## Entamoeba histolytica trophozoite proteome under normal serum, serum starvation and serum replenishment

Trophozoites of the E. histolytica HM1:IMSS strain were grown axenically in TYI-S-33 medium with 15% adult bovine serum. Mid-log cells were then moved to medium with only 0.5% serum, or starved and afterwards returned to complete medium. Whole-cell lysates were compared by label-free proteomics. Serum starvation is a growth stress thought to mimic some of the nutrient and host pressures the parasite meets during infection.

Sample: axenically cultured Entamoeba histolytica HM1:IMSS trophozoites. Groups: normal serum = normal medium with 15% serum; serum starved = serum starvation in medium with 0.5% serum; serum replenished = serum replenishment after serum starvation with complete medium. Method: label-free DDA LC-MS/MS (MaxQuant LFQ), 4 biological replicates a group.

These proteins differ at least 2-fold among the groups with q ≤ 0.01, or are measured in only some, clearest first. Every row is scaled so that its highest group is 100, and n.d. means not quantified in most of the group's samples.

- Galactose-inhibitable lectin, putative (EHI_058330) [C4M5G9]: normal serum = 8, serum starved = 74, serum replenished = 100
- Long-chain-fatty-acid--CoA ligase, putative (EHI_079300) [C4M7S1]: normal serum = 16, serum starved = 80, serum replenished = 100
- adenosine deaminase (EHI_014320) [C4LXR8]: normal serum = 11, serum starved = 100, serum replenished = 75
- ATP-binding cassette, putative (EHI_095820) [C4M3D9]: normal serum = 100, serum starved = 14, serum replenished = 26
- Transmembrane protein (EHI_109990) [C4M3L7]: normal serum = 100, serum starved = 22, serum replenished = 20
- Antigenic protein P1 (EHI_015380) [P20302]: normal serum = 100, serum starved = 27, serum replenished = 31
- Molybdenum cofactor sulfurase putative (EHI_194600) [C4LZX1]: normal serum = 31, serum starved = 79, serum replenished = 100
- Protein tyrosine kinase domain-containing protein (EHI_101280) [C4M8B8]: normal serum = 100, serum starved = 31, serum replenished = 31
- Soluble calcium-activated nucleotidase 1, putative (EHI_103690) [C4LVL3]: normal serum = 100, serum starved = 35, serum replenished = 34
- Acetyltransferase, putative (EHI_134640) [C4M013]: normal serum = 26, serum starved = 79, serum replenished = 100
- Uncharacterized protein (EHI_110000) [C4M3L8]: normal serum = 100, serum starved = 30, serum replenished = 28
- Acetyltransferase, putative (EHI_143110) [C4MAJ4]: normal serum = 37, serum starved = 72, serum replenished = 100
- Cysteine proteinase 1 (CP1) [Q01957]: normal serum = 100, serum starved = 42, serum replenished = 28
- Pore-forming peptide amoebapore C (EHI_118270) [Q24825]: normal serum = 100, serum starved = 31, serum replenished = 30
- Pore-forming peptide amoebapore B (EHI_194540) [Q24824]: normal serum = 100, serum starved = 45, serum replenished = 25
- serine O-acetyltransferase (EhSAT) [Q9U8X2]: normal serum = 30, serum starved = 89, serum replenished = 100
- Uncharacterized protein (EHI_166360) [C4M7E3]: normal serum = 100, serum starved = 31, serum replenished = 36
- Uncharacterized protein (EHI_040440) [C4M2H3]: normal serum = 100, serum starved = 43, serum replenished = 43
- Uncharacterized protein (EHI_113590) [B1N4L3]: normal serum = 34, serum starved = 86, serum replenished = 100
- S-adenosylmethionine synthase (EHI_174250) [C4M272]: normal serum = 45, serum starved = 83, serum replenished = 100
- Fumarate hydratase class I, anaerobic, putative (EHI_035060) [B1N3S0]: normal serum = 44, serum starved = 77, serum replenished = 100
- Rab family GTPase (EHI_157890) [C4M2C0]: normal serum = 40, serum starved = 89, serum replenished = 100
- Leucine-rich repeat containing protein (EHI_073580) [C4LXL8]: normal serum = 100, serum starved = 39, serum replenished = 47
- Uncharacterized protein (EHI_194850) [C4M400]: normal serum = 100, serum starved = 50, serum replenished = 45
- Uncharacterized protein (EHI_068500) [C4LU41]: normal serum = 100, serum starved = 49, serum replenished = 52
- Gal galnac lectin subunit igl1 (igl1) [Q964D2]: normal serum = 100, serum starved = 55, serum replenished = 45
- Double-stranded DNA-binding domain containing protein (EHI_191910) [C4LWU3]: normal serum = 41, serum starved = 100, serum replenished = 96
- Uncharacterized protein (EHI_161040) [C4M2S1]: normal serum = 100, serum starved = 58, serum replenished = 44
- Cysteine proteinase, putative (EHI_050570) [C4LTT0]: normal serum = 100, serum starved = 40, serum replenished = 39
- Rho guanine nucleotide exchange factor, putative (EHI_039480) [C4M8C8]: normal serum = 50, serum starved = 82, serum replenished = 100
- Galactose binding lectin 35 kDa subunit, putative (EHI_027800) [B1N3E1]: normal serum = 100, serum starved = 41, serum replenished = 47
- Thioredoxin domain-containing protein (EHI_148360) [C4LT06]: normal serum = 44, serum starved = 76, serum replenished = 100
- Pore-forming peptide amoebapore A (EHI_159480) [P34095]: normal serum = 100, serum starved = 60, serum replenished = 38
- Kinase, PfkB family (EHI_157120) [C4MAP6]: normal serum = 100, serum starved = 49, serum replenished = 58
- Cysteine proteinase 2 (CP2) [Q01958]: normal serum = 100, serum starved = 58, serum replenished = 48
- Histone H4 (EHI_023230) [P40287]: normal serum = 100, serum starved = 55, serum replenished = 46
- DnaJ family protein (EHI_022950) [C4LUK8]: normal serum = 49, serum starved = 80, serum replenished = 100
- Uncharacterized protein (EHI_096350) [C4LWE8]: normal serum = 100, serum starved = 76, serum replenished = 46
- CUE domain-containing protein (EHI_006830) [C4M0F6]: normal serum = 37, serum starved = 100, serum replenished = 72
- Protein DEK (EHI_065630) [C4LZX9]: normal serum = 100, serum starved = 51, serum replenished = 47
- Ubiquitin-like protein ATG12 (EHI_065840) [C4M000]: normal serum = 47, serum starved = 100, serum replenished = 49

Several virulence-associated proteins peak in cells kept in normal serum and drop in both other conditions: amoebapores B and C, cysteine proteinase 1 and the Gal/GalNAc lectin intermediate subunit Igl1. Others rise after starvation and climb further on replenishment, including a galactose-inhibitable lectin, a long-chain fatty-acid–CoA ligase and serine O-acetyltransferase. For most of these proteins the replenished cells look more like starved cells than like cells that were never starved, which suggests the proteome had not returned to baseline when the replenished cells were harvested.